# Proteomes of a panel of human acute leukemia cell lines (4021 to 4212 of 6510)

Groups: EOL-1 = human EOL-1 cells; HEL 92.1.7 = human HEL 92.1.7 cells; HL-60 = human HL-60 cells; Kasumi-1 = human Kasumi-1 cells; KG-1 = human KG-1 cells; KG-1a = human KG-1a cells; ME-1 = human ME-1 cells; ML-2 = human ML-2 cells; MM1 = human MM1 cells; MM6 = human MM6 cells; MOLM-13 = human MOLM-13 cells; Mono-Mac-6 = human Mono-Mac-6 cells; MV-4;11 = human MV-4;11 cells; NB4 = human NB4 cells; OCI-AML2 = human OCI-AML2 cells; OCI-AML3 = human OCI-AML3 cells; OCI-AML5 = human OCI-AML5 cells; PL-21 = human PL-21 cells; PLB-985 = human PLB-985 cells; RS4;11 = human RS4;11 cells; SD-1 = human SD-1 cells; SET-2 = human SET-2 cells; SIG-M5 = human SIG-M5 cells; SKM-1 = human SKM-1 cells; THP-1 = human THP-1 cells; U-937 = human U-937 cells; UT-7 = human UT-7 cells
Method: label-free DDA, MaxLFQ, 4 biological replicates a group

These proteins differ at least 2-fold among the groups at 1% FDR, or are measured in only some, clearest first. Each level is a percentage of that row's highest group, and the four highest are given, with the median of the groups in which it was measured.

RAB1B – Ras-related protein Rab-1B — KG-1a (100), ME-1 (100), SET-2 (72), OCI-AML2 (72), median of 27 (51)
ATG12 – Ubiquitin-like protein ATG12 — MM6 (100), SKM-1 (87), MM1 (49), RS4;11 (35), median of 21 (27)
RPS15 – Small ribosomal subunit protein uS19 — OCI-AML5 (100), OCI-AML2 (79), SIG-M5 (73), U-937 (72), median of 27 (62)
UBE2Z – Ubiquitin-conjugating enzyme E2 Z — Kasumi-1 (100), Mono-Mac-6 (92), SD-1 (85), OCI-AML3 (81), median of 27 (59)
AIFM1 – Apoptosis-inducing factor 1, mitochondrial — UT-7 (100), SIG-M5 (95), SET-2 (95), MV-4;11 (94), median of 27 (71)
PDCL3 – Phosducin-like protein 3 — NB4 (100), THP-1 (84), U-937 (84), KG-1 (80), median of 27 (55)
UBL7 – Ubiquitin-like protein 7 — SET-2 (100), UT-7 (81), HEL 92.1.7 (79), U-937 (75), median of 26 (51)
STRIP1 – Striatin-interacting protein 1 — SET-2 (100), HEL 92.1.7 (87), UT-7 (83), PL-21 (72), median of 27 (53)
PSMB4 – Proteasome subunit beta type-4 — U-937 (100), KG-1a (99), SIG-M5 (90), Mono-Mac-6 (89), median of 27 (78)
FMC1/LUC7L2 – Protein FMC1 homolog — RS4;11 (100), SKM-1 (91), NB4 (85), HEL 92.1.7 (79), median of 27 (66)
CTTN – Src substrate cortactin — SET-2 (100), RS4;11 (37), MM6 (26), UT-7 (25), median of 8 (18)
CMC1 – COX assembly mitochondrial protein homolog — SD-1 (100), MM1 (99), OCI-AML3 (96), ML-2 (94), median of 26 (60)
PRKRIP1 – PRKR-interacting protein 1 — OCI-AML3 (100), RS4;11 (88), NB4 (83), SIG-M5 (74), median of 26 (43)
TPM1 – Tropomyosin alpha-1 chain — HEL 92.1.7 (100), SET-2 (94), UT-7 (93), U-937 (40), median of 22 (21)
ADRM1 – Proteasomal ubiquitin receptor ADRM1 — U-937 (100), KG-1 (94), UT-7 (84), HEL 92.1.7 (81), median of 27 (67)
PIK3R4 – Phosphoinositide 3-kinase regulatory subunit 4 — SET-2 (100), THP-1 (92), ME-1 (89), MM1 (83), median of 27 (65)
RPS23 – Small ribosomal subunit protein uS12 — SD-1 (100), EOL-1 (73), U-937 (61), SET-2 (58), median of 27 (53)
SCAF4 – SR-related and CTD-associated factor 4 — UT-7 (100), ML-2 (73), THP-1 (66), OCI-AML3 (66), median of 27 (54)
MAK16 – Protein MAK16 homolog — MOLM-13 (100), OCI-AML5 (98), SIG-M5 (95), PLB-985 (91), median of 27 (67)
SF1 – Splicing factor 1 — KG-1a (100), OCI-AML5 (90), OCI-AML2 (89), SET-2 (88), median of 27 (68)
PI4KB – Phosphatidylinositol 4-kinase beta — SKM-1 (100), UT-7 (97), OCI-AML3 (86), PL-21 (83), median of 27 (60)
CSTF2T – Cleavage stimulation factor subunit 2 tau variant — Kasumi-1 (100), OCI-AML5 (91), MM1 (89), KG-1a (88), median of 27 (66)
EIF4A1 – Eukaryotic initiation factor 4A-I — UT-7 (100), OCI-AML5 (99), SD-1 (99), EOL-1 (89), median of 27 (72)
ASH2L – Set1/Ash2 histone methyltransferase complex subunit ASH2 — HEL 92.1.7 (100), KG-1a (83), SET-2 (81), ME-1 (81), median of 27 (54)
PFKFB4 – 6-phosphofructo-2-kinase/fructose-2,6-bisphosphatase 4 — HEL 92.1.7 (100), MOLM-13 (90), MV-4;11 (82), MM1 (41), median of 11 (29)
ADAP1 – Arf-GAP with dual PH domain-containing protein 1 — OCI-AML3 (100), ML-2 (90), Mono-Mac-6 (89), MM6 (81), median of 23 (56)
RBM12B – RNA-binding protein 12B — HEL 92.1.7 (100), KG-1a (83), ME-1 (76), SET-2 (75), median of 27 (64)
RALBP1 – RalA-binding protein 1 — RS4;11 (100), Kasumi-1 (93), MM6 (92), ME-1 (90), median of 27 (64)
EXOSC3 – Exosome complex component RRP40 — HL-60 (100), KG-1a (86), OCI-AML5 (85), OCI-AML2 (84), median of 27 (65)
AIP – AH receptor-interacting protein — ME-1 (100), KG-1a (94), MV-4;11 (74), MM1 (73), median of 27 (58)
MYD88 – Myeloid differentiation primary response protein MyD88 — OCI-AML2 (100), RS4;11 (91), SD-1 (89), KG-1a (87), median of 27 (73)
HNRNPD – Heterogeneous nuclear ribonucleoprotein D0 — EOL-1 (100), SET-2 (80), SKM-1 (79), MM6 (77), median of 27 (61)
PSME3IP1 – PSME3-interacting protein — OCI-AML5 (100), OCI-AML2 (93), SIG-M5 (91), SKM-1 (87), median of 27 (71)
ATXN7L3B – Ataxin-7-like protein 3B — KG-1a (100), OCI-AML2 (65), NB4 (56), KG-1 (54), median of 17 (38)
GBF1 – Golgi-specific brefeldin A-resistance guanine nucleotide exchange factor 1 — Kasumi-1 (100), SD-1 (99), THP-1 (97), SKM-1 (96), median of 27 (69)
ARPC2 – Actin-related protein 2/3 complex subunit 2 — MM1 (100), Mono-Mac-6 (92), SD-1 (89), SKM-1 (88), median of 27 (68)
PRRC2A – Protein PRRC2A — UT-7 (100), THP-1 (93), SET-2 (92), RS4;11 (89), median of 27 (68)
NOA1 – Nitric oxide-associated protein 1 — Kasumi-1 (100), PL-21 (90), SKM-1 (79), OCI-AML3 (76), median of 25 (52)
NVL – Nuclear valosin-containing protein-like — U-937 (100), SIG-M5 (86), OCI-AML5 (82), THP-1 (79), median of 27 (58)
CBX4 – E3 SUMO-protein ligase CBX4 — RS4;11 (100), MM6 (96), ML-2 (91), THP-1 (89), median of 27 (57)
RIMOC1 – RAB7A-interacting MON1-CCZ1 complex subunit 1 — OCI-AML3 (100), PL-21 (87), UT-7 (86), NB4 (85), median of 27 (53)
NOL6 – Nucleolar protein 6 — HL-60 (100), PLB-985 (91), SD-1 (76), NB4 (75), median of 27 (61)
PPP4R3A – Serine/threonine-protein phosphatase 4 regulatory subunit 3A — KG-1a (100), MM6 (72), SET-2 (64), NB4 (64), median of 27 (56)
ATP2C1 – Calcium-transporting ATPase type 2C member 1 — HL-60 (100), KG-1a (93), PLB-985 (90), ME-1 (88), median of 27 (58)
POGLUT1 – Protein O-glucosyltransferase 1 — MM1 (100), PLB-985 (95), SET-2 (88), NB4 (85), median of 27 (68)
RFC1 – Replication factor C subunit 1 — PL-21 (100), NB4 (91), PLB-985 (84), HL-60 (80), median of 27 (64)
ROCK1 – Rho-associated protein kinase 1 — ME-1 (100), RS4;11 (85), HL-60 (83), MM1 (82), median of 27 (57)
PRKAG1 – 5'-AMP-activated protein kinase subunit gamma-1 — UT-7 (100), ML-2 (86), HEL 92.1.7 (85), SIG-M5 (80), median of 27 (63)
RCL1 – RNA 3'-terminal phosphate cyclase-like protein — HEL 92.1.7 (100), HL-60 (90), UT-7 (89), ME-1 (87), median of 27 (56)
ACBD5 – Acyl-CoA-binding domain-containing protein 5 — UT-7 (100), MV-4;11 (89), OCI-AML3 (76), MM1 (72), median of 26 (55)
SHKBP1 – SH3KBP1-binding protein 1 — UT-7 (100), U-937 (71), EOL-1 (70), OCI-AML2 (69), median of 27 (50)
MORF4L1 – Mortality factor 4-like protein 1 — THP-1 (100), NB4 (93), SKM-1 (84), U-937 (80), median of 27 (61)
IARS1 – Isoleucine--tRNA ligase, cytoplasmic — MV-4;11 (100), MOLM-13 (94), Kasumi-1 (94), HL-60 (91), median of 27 (71)
DDX56 – Probable ATP-dependent RNA helicase DDX56 — PLB-985 (100), SD-1 (96), U-937 (84), SIG-M5 (77), median of 27 (57)
CIAPIN1 – Anamorsin — HEL 92.1.7 (100), SKM-1 (83), KG-1 (77), PLB-985 (74), median of 27 (59)
TRIM13 – E3 ubiquitin-protein ligase TRIM13 — MOLM-13 (100), HL-60 (25), KG-1 (22), KG-1a (21), median of 16 (9)
CSNK2B – Casein kinase II subunit beta — UT-7 (100), HEL 92.1.7 (98), U-937 (94), SET-2 (94), median of 27 (64)
POLD1 – DNA polymerase delta catalytic subunit — HL-60 (100), PLB-985 (82), ML-2 (80), MV-4;11 (71), median of 27 (61)
SPINT1 – Kunitz-type protease inhibitor 1 — SKM-1 (100), RS4;11 (22), OCI-AML5 (17), U-937 (15), median of 12 (13)
SAAL1 – Protein SAAL1 — KG-1a (100), SKM-1 (100), Mono-Mac-6 (99), MM6 (99), median of 27 (77)
COQ7 – NADPH-dependent 3-demethoxyubiquinone 3-hydroxylase, mitochondrial — HL-60 (100), PLB-985 (72), MV-4;11 (64), ME-1 (63), median of 26 (45)
COPS5 – COP9 signalosome complex subunit 5 — SET-2 (100), EOL-1 (90), MM1 (82), SKM-1 (79), median of 27 (71)
MFF – Mitochondrial fission factor — SKM-1 (100), KG-1a (87), SD-1 (77), HL-60 (74), median of 27 (55)
ADAM15 – Disintegrin and metalloproteinase domain-containing protein 15 — SKM-1 (100), HL-60 (98), U-937 (87), NB4 (58), median of 17 (30)
BCCIP – BRCA2 and CDKN1A-interacting protein — SET-2 (100), MM6 (88), SKM-1 (85), HL-60 (79), median of 27 (62)
RTRAF – RNA transcription, translation and transport factor protein — SD-1 (100), KG-1 (93), RS4;11 (84), ME-1 (84), median of 27 (58)
YBX1 – Y-box-binding protein 1 — THP-1 (100), KG-1a (92), Mono-Mac-6 (82), NB4 (80), median of 27 (64)
ZNF318 – Zinc finger protein 318 — EOL-1 (100), OCI-AML2 (83), MOLM-13 (63), U-937 (57), median of 25 (39)
POLR1B – DNA-directed RNA polymerase I subunit RPA2 — HL-60 (100), KG-1 (79), ME-1 (77), NB4 (75), median of 27 (56)
PPP2R5A – Serine/threonine-protein phosphatase 2A 56 kDa regulatory subunit alpha isoform — SKM-1 (100), MM6 (96), Mono-Mac-6 (74), OCI-AML2 (74), median of 27 (51)
VAC14 – Protein VAC14 homolog — PL-21 (100), MM1 (92), ML-2 (91), HL-60 (87), median of 27 (61)
MRPL10 – Large ribosomal subunit protein uL10m — HL-60 (100), PL-21 (61), PLB-985 (60), ME-1 (55), median of 27 (47)
RPL35A – Large ribosomal subunit protein eL33 — SD-1 (100), SIG-M5 (72), ME-1 (68), SKM-1 (67), median of 27 (57)
SAFB – Scaffold attachment factor B1 — UT-7 (100), U-937 (79), RS4;11 (79), HEL 92.1.7 (78), median of 27 (71)
MCM5 – DNA replication licensing factor MCM5 — KG-1 (100), U-937 (79), THP-1 (76), NB4 (76), median of 27 (56)
POLA2 – DNA polymerase alpha subunit B — U-937 (100), SD-1 (86), RS4;11 (82), OCI-AML2 (82), median of 27 (69)
FAM120B – Constitutive coactivator of peroxisome proliferator-activated receptor gamma — THP-1 (100), ML-2 (78), EOL-1 (64), HEL 92.1.7 (56), median of 24 (47)
SLC5A6 – Sodium-dependent multivitamin transporter — SKM-1 (100), PLB-985 (89), KG-1 (88), U-937 (87), median of 26 (54)
PASK – PAS domain-containing serine/threonine-protein kinase — THP-1 (100), MV-4;11 (94), ML-2 (87), OCI-AML2 (78), median of 24 (56)
RPL7 – Large ribosomal subunit protein uL30 — SD-1 (100), OCI-AML5 (78), SIG-M5 (74), HEL 92.1.7 (73), median of 27 (60)
PRPF3 – U4/U6 small nuclear ribonucleoprotein Prp3 — HEL 92.1.7 (100), UT-7 (94), U-937 (88), SIG-M5 (83), median of 27 (64)
VPS13A – Intermembrane lipid transfer protein VPS13A — UT-7 (100), KG-1 (99), Kasumi-1 (96), RS4;11 (92), median of 26 (59)
DMAC2 – Distal membrane-arm assembly complex protein 2 — KG-1a (100), KG-1 (78), ML-2 (56), Kasumi-1 (53), median of 27 (40)
GABPB1 – GA-binding protein subunit beta-1 — SET-2 (100), ME-1 (94), RS4;11 (81), KG-1a (73), median of 27 (54)
PIGU – GPI-anchor transamidase component PIGU — HL-60 (100), ME-1 (60), PLB-985 (46), THP-1 (40), median of 25 (33)
DEFB1 – Beta-defensin 1 — ML-2 (100), PL-21 (93), MM6 (69), Mono-Mac-6 (69), median of 7 (69)
ZNF598 – E3 ubiquitin-protein ligase ZNF598 — MM6 (100), UT-7 (92), KG-1a (91), SD-1 (87), median of 27 (70)
CBX8 – Chromobox protein homolog 8 — Kasumi-1 (100), ME-1 (99), MM6 (95), MOLM-13 (92), median of 27 (55)
AP3M1 – AP-3 complex subunit mu-1 — MV-4;11 (100), ML-2 (97), OCI-AML5 (91), Mono-Mac-6 (88), median of 27 (75)
FUT8 – Alpha-(1,6)-fucosyltransferase — SET-2 (100), UT-7 (62), OCI-AML2 (52), HEL 92.1.7 (50), median of 24 (30)
DDX59 – Probable ATP-dependent RNA helicase DDX59 — OCI-AML3 (100), SKM-1 (99), OCI-AML5 (72), MV-4;11 (62), median of 24 (49)
ALG9 – Alpha-1,2-mannosyltransferase ALG9 — HL-60 (100), KG-1a (100), ME-1 (86), NB4 (48), median of 25 (34)
SNX8 – Sorting nexin-8 — U-937 (100), OCI-AML5 (85), MV-4;11 (75), SD-1 (62), median of 24 (33)
PFDN1 – Prefoldin subunit 1 — Mono-Mac-6 (100), MM6 (88), PL-21 (88), SIG-M5 (86), median of 27 (70)
HSPE1 – 10 kDa heat shock protein, mitochondrial — HL-60 (100), NB4 (94), PLB-985 (80), SIG-M5 (73), median of 27 (52)
CCT4 – T-complex protein 1 subunit delta — SIG-M5 (100), HEL 92.1.7 (85), U-937 (82), MOLM-13 (81), median of 27 (71)
EIF6 – Eukaryotic translation initiation factor 6 — PL-21 (100), ME-1 (89), HEL 92.1.7 (83), Kasumi-1 (76), median of 27 (57)
MAP7D3 – MAP7 domain-containing protein 3 — MM6 (100), OCI-AML5 (96), MM1 (91), OCI-AML2 (90), median of 26 (72)
RANGAP1 – Ran GTPase-activating protein 1 — PL-21 (100), U-937 (87), OCI-AML3 (85), SKM-1 (83), median of 27 (61)
METTL1 – tRNA (guanine-N(7)-)-methyltransferase — OCI-AML3 (100), SIG-M5 (97), SD-1 (96), UT-7 (91), median of 27 (73)
JCHAIN – Immunoglobulin J chain — SD-1 (100), KG-1a (20), PLB-985 (4)
RPL14 – Large ribosomal subunit protein eL14 — SD-1 (100), HL-60 (90), KG-1a (69), EOL-1 (67), median of 27 (59)
MYL12A – Myosin regulatory light chain 12A — THP-1 (100), OCI-AML2 (94), MM1 (94), NB4 (89), median of 27 (70)
PLAU – Urokinase-type plasminogen activator — U-937 (100), Mono-Mac-6 (71), SKM-1 (70), MM6 (63), median of 13 (49)
NOTCH1 – Neurogenic locus notch homolog protein 1 — OCI-AML3 (100), HL-60 (79), SD-1 (79), SIG-M5 (78), median of 26 (39)
DYNC1I2 – Cytoplasmic dynein 1 intermediate chain 2 — U-937 (100), KG-1 (97), Mono-Mac-6 (93), KG-1a (91), median of 27 (67)
YWHAB – 14-3-3 protein beta/alpha — NB4 (100), PL-21 (97), Mono-Mac-6 (93), OCI-AML2 (93), median of 27 (69)
MICU1 – Calcium uptake protein 1, mitochondrial — MM1 (100), OCI-AML3 (71), PL-21 (64), SET-2 (58), median of 23 (33)
OXSR1 – Serine/threonine-protein kinase OSR1 — ME-1 (100), HEL 92.1.7 (88), SET-2 (84), Kasumi-1 (83), median of 27 (67)
RAB24 – Ras-related protein Rab-24 — OCI-AML3 (100), OCI-AML2 (88), HL-60 (87), UT-7 (66), median of 24 (43)
CDK2AP1/CDK2AP2 – Cyclin-dependent kinase 2-associated protein 1 — ME-1 (100), RS4;11 (99), KG-1 (94), NB4 (86), median of 23 (65)
FKBP8 – Peptidyl-prolyl cis-trans isomerase FKBP8 — SET-2 (100), OCI-AML5 (91), OCI-AML2 (82), MM1 (82), median of 27 (56)
RXRB – Retinoic acid receptor RXR-beta — EOL-1 (100), SKM-1 (79), THP-1 (77), ML-2 (73), median of 27 (49)
ARNT – Aryl hydrocarbon receptor nuclear translocator — OCI-AML3 (100), Mono-Mac-6 (93), PL-21 (89), OCI-AML2 (88), median of 27 (46)
CLYBL – Citramalyl-CoA lyase, mitochondrial — HL-60 (100), MM1 (92), SKM-1 (86), U-937 (78), median of 21 (49)
DKC1 – H/ACA ribonucleoprotein complex subunit DKC1 — Kasumi-1 (100), ME-1 (95), KG-1 (87), RS4;11 (76), median of 27 (64)
DDX52 – Probable ATP-dependent RNA helicase DDX52 — Kasumi-1 (100), PLB-985 (94), HEL 92.1.7 (92), HL-60 (84), median of 27 (58)
AP1B1 – AP-1 complex subunit beta-1 — SET-2 (100), MV-4;11 (95), PL-21 (90), MOLM-13 (87), median of 27 (76)
VPS4B – Vacuolar protein sorting-associated protein 4B — MM1 (100), SKM-1 (89), HL-60 (88), ME-1 (87), median of 27 (63)
ARL11 – ADP-ribosylation factor-like protein 11 — SKM-1 (100), OCI-AML5 (72), HL-60 (70), THP-1 (62), median of 16 (43)
CCNDBP1 – Cyclin-D1-binding protein 1 — ML-2 (100), UT-7 (86), PL-21 (84), SD-1 (80), median of 23 (55)
TLK2 – Serine/threonine-protein kinase tousled-like 2 — MM6 (100), ME-1 (71), RS4;11 (68), Kasumi-1 (68), median of 27 (51)
PPM1B – Protein phosphatase 1B — U-937 (100), PL-21 (97), NB4 (94), OCI-AML3 (93), median of 27 (81)
RAB7A – Ras-related protein Rab-7a — PL-21 (100), MM1 (85), THP-1 (84), HEL 92.1.7 (84), median of 27 (74)
GOLGA3 – Golgin subfamily A member 3 — NB4 (100), KG-1a (93), SIG-M5 (93), Kasumi-1 (91), median of 27 (67)
TRAPPC6A – Trafficking protein particle complex subunit 6A — MM1 (100), SKM-1 (72), EOL-1 (53), MV-4;11 (53), median of 18 (41)
AP3S1 – AP-3 complex subunit sigma-1 — EOL-1 (100), ME-1 (82), OCI-AML3 (82), MM1 (79), median of 27 (68)
H1-2 – Histone H1.2 — ML-2 (100), SD-1 (97), RS4;11 (91), PLB-985 (91), median of 27 (76)
MPC1 – Mitochondrial pyruvate carrier 1 — EOL-1 (100), SKM-1 (93), UT-7 (86), RS4;11 (76), median of 14 (44)
ERCC4 – DNA repair endonuclease XPF — SD-1 (100), OCI-AML3 (96), OCI-AML2 (89), ML-2 (87), median of 27 (56)
NELFE – Negative elongation factor E — NB4 (100), ML-2 (98), Kasumi-1 (88), THP-1 (87), median of 27 (63)
CDC5L – Cell division cycle 5-like protein — HEL 92.1.7 (100), SET-2 (91), UT-7 (88), NB4 (77), median of 27 (61)
TBC1D10C – Carabin — KG-1a (100), ME-1 (47), SD-1 (35), HL-60 (26), median of 17 (15)
MFN2 – Mitofusin-2 — ME-1 (100), UT-7 (100), OCI-AML3 (92), RS4;11 (84), median of 27 (61)
ALYREF – THO complex subunit 4 — NB4 (100), Kasumi-1 (89), Mono-Mac-6 (89), THP-1 (86), median of 27 (59)
MOSPD2 – Motile sperm domain-containing protein 2 — PL-21 (100), ML-2 (76), Mono-Mac-6 (72), MOLM-13 (71), median of 27 (46)
PHAX – Phosphorylated adapter RNA export protein — SIG-M5 (100), UT-7 (72), OCI-AML3 (71), OCI-AML5 (67), median of 27 (50)
NPEPPS – Puromycin-sensitive aminopeptidase — UT-7 (100), SET-2 (98), SD-1 (90), HEL 92.1.7 (79), median of 27 (62)
AHCY – Adenosylhomocysteinase — HEL 92.1.7 (100), SD-1 (87), PL-21 (76), SIG-M5 (75), median of 27 (56)
CAPZB – F-actin-capping protein subunit beta — MM1 (100), HEL 92.1.7 (100), THP-1 (93), PL-21 (93), median of 27 (76)
RTN4 – Reticulon-4 — Mono-Mac-6 (100), MM1 (87), MM6 (80), SKM-1 (80), median of 27 (69)
ZNF185 – Zinc finger protein 185 — MV-4;11 (100), MM1 (85), MOLM-13 (54), OCI-AML2 (39), median of 6 (39)
STK3 – Serine/threonine-protein kinase 3 — HEL 92.1.7 (100), MV-4;11 (86), KG-1a (83), OCI-AML3 (83), median of 26 (57)
ERGIC2 – Endoplasmic reticulum-Golgi intermediate compartment protein 2 — HL-60 (100), NB4 (74), PL-21 (72), ML-2 (70), median of 26 (41)
PI4KA – Phosphatidylinositol 4-kinase alpha — MM1 (100), ML-2 (86), KG-1a (80), Kasumi-1 (74), median of 27 (60)
U2SURP – U2 snRNP-associated SURP motif-containing protein — Kasumi-1 (100), SET-2 (96), HEL 92.1.7 (95), KG-1 (89), median of 27 (78)
TIAL1 – Nucleolysin TIAR — MM6 (100), Kasumi-1 (83), Mono-Mac-6 (79), EOL-1 (78), median of 27 (69)
POLR2H – DNA-directed RNA polymerases I, II, and III subunit RPABC3 — HL-60 (100), SD-1 (68), KG-1 (57), PLB-985 (56), median of 27 (47)
NOC4L – Nucleolar complex protein 4 homolog — HL-60 (100), PLB-985 (88), Kasumi-1 (85), ML-2 (84), median of 27 (64)
CHTOP – Chromatin target of PRMT1 protein — UT-7 (100), OCI-AML2 (90), HEL 92.1.7 (89), U-937 (88), median of 27 (65)
NDUFC1 – NADH dehydrogenase [ubiquinone] 1 subunit C1, mitochondrial — MV-4;11 (100), HL-60 (84), MOLM-13 (71), EOL-1 (70), median of 20 (43)
RAP1GAP2 – Rap1 GTPase-activating protein 2 — SET-2 (100), UT-7 (54), KG-1a (37), RS4;11 (30), median of 13 (21)
TSN – Translin — U-937 (100), PLB-985 (80), Mono-Mac-6 (78), SIG-M5 (71), median of 27 (57)
EXOSC4 – Exosome complex component RRP41 — SKM-1 (100), OCI-AML2 (85), KG-1a (85), KG-1 (80), median of 27 (67)
METTL13 – eEF1A lysine and N-terminal methyltransferase — KG-1 (100), PL-21 (88), SKM-1 (88), HL-60 (85), median of 27 (67)
ME3 – NADP-dependent malic enzyme, mitochondrial — ME-1 (100), HL-60 (44), SET-2 (21), KG-1a (9), median of 6 (9)
IPO4 – Importin-4 — MM6 (100), HL-60 (89), THP-1 (83), SD-1 (81), median of 27 (65)
BAZ2B – Bromodomain adjacent to zinc finger domain protein 2B — EOL-1 (100), MV-4;11 (56), MOLM-13 (45), MM1 (33), median of 14 (25)
IFIT3 – Interferon-induced protein with tetratricopeptide repeats 3 — KG-1a (100), SET-2 (65), SD-1 (57), KG-1 (52), median of 11 (36)
SDAD1 – Protein SDA1 homolog — HL-60 (100), Kasumi-1 (95), PLB-985 (94), SKM-1 (89), median of 27 (65)
BCAS2 – Pre-mRNA-splicing factor SPF27 — UT-7 (100), HEL 92.1.7 (99), SET-2 (95), NB4 (81), median of 27 (63)
NLE1 – Notchless protein homolog 1 — HL-60 (100), PLB-985 (99), UT-7 (87), THP-1 (84), median of 27 (61)
ATP5F1D – ATP synthase F(1) complex subunit delta, mitochondrial — HL-60 (100), SIG-M5 (76), OCI-AML5 (74), Kasumi-1 (69), median of 27 (51)
BCLAF1 – Bcl-2-associated transcription factor 1 — MM6 (100), OCI-AML2 (95), UT-7 (94), HEL 92.1.7 (85), median of 27 (75)
KRTCAP2 – Dolichyl-diphosphooligosaccharide--protein glycosyltransferase subunit KCP2 — HL-60 (100), ME-1 (44), PL-21 (39), KG-1a (38), median of 23 (26)
SP3 – Transcription factor Sp3 — NB4 (100), RS4;11 (99), THP-1 (89), ML-2 (85), median of 27 (56)
VWA5A – von Willebrand factor A domain-containing protein 5A — HEL 92.1.7 (100), UT-7 (47), MM1 (38), SET-2 (35), median of 9 (22)
RNGTT – mRNA-capping enzyme — THP-1 (100), SET-2 (90), EOL-1 (84), OCI-AML2 (83), median of 27 (65)
SCAMP3 – Secretory carrier-associated membrane protein 3 — Mono-Mac-6 (100), MM6 (90), OCI-AML5 (77), U-937 (76), median of 27 (55)
NDUFB3 – NADH dehydrogenase [ubiquinone] 1 beta subcomplex subunit 3 — HL-60 (100), SD-1 (85), EOL-1 (82), MV-4;11 (68), median of 27 (52)
SUPT16H – FACT complex subunit SPT16 — SET-2 (100), RS4;11 (94), NB4 (90), MV-4;11 (89), median of 27 (71)
MYO1E – Unconventional myosin-Ie — SD-1 (100), SKM-1 (22), OCI-AML5 (19), MM1 (17), median of 18 (10)
GATAD2A – Transcriptional repressor p66-alpha — MV-4;11 (100), EOL-1 (96), U-937 (91), NB4 (86), median of 27 (78)
PRPF19 – Pre-mRNA-processing factor 19 — KG-1a (100), UT-7 (87), NB4 (86), KG-1 (83), median of 27 (68)
RPP38 – Ribonuclease P protein subunit p38 — EOL-1 (100), RS4;11 (96), Kasumi-1 (95), MV-4;11 (73), median of 27 (58)
FIBP – Acidic fibroblast growth factor intracellular-binding protein — PL-21 (100), MOLM-13 (97), MM6 (94), OCI-AML3 (93), median of 27 (71)
STIP1 – Stress-induced-phosphoprotein 1 — RS4;11 (100), HEL 92.1.7 (96), SET-2 (93), KG-1a (92), median of 27 (64)
PPIL4 – Peptidyl-prolyl cis-trans isomerase-like 4 — UT-7 (100), RS4;11 (90), THP-1 (85), MM6 (79), median of 27 (62)
HNRNPUL1 – Heterogeneous nuclear ribonucleoprotein U-like protein 1 — MV-4;11 (100), MOLM-13 (95), KG-1a (85), EOL-1 (81), median of 27 (57)
SDHC – Succinate dehydrogenase cytochrome b560 subunit, mitochondrial — SET-2 (100), OCI-AML3 (80), HL-60 (66), RS4;11 (63), median of 27 (31)
SAMD1 – Sterile alpha motif domain-containing protein 1 — NB4 (100), UT-7 (98), ME-1 (97), EOL-1 (96), median of 27 (72)
ZNF281 – Zinc finger protein 281 — OCI-AML2 (100), U-937 (79), OCI-AML3 (73), MM6 (68), median of 27 (47)
ARHGAP26 – Rho GTPase-activating protein 26 — ML-2 (100), SKM-1 (77), MOLM-13 (77), MV-4;11 (62), median of 18 (40)
CDC40 – Pre-mRNA-processing factor 17 — EOL-1 (100), OCI-AML2 (90), MOLM-13 (75), THP-1 (74), median of 27 (59)
MAP2K2 – Dual specificity mitogen-activated protein kinase kinase 2 — Mono-Mac-6 (100), U-937 (99), KG-1a (94), MM6 (92), median of 27 (66)
PROS1 – Vitamin K-dependent protein S — HEL 92.1.7 (100), SET-2 (17), UT-7 (16), OCI-AML5 (10), median of 6 (10)
VTA1 – Vacuolar protein sorting-associated protein VTA1 homolog — THP-1 (100), MOLM-13 (99), UT-7 (97), EOL-1 (89), median of 27 (69)
RPL7L1 – Ribosomal protein uL30-like — Kasumi-1 (100), U-937 (99), SD-1 (98), PLB-985 (95), median of 27 (70)
WDR18 – WD repeat-containing protein 18 — RS4;11 (100), HL-60 (94), Kasumi-1 (88), ML-2 (88), median of 27 (67)
AGT – Angiotensinogen — THP-1 (100), OCI-AML2 (55), MM6 (46), Mono-Mac-6 (43), median of 9 (37)
RAD23A – UV excision repair protein RAD23 homolog A — OCI-AML5 (100), MV-4;11 (96), Mono-Mac-6 (95), ML-2 (88), median of 27 (61)
TIPRL – TIP41-like protein — UT-7 (100), PL-21 (91), KG-1 (88), U-937 (84), median of 27 (71)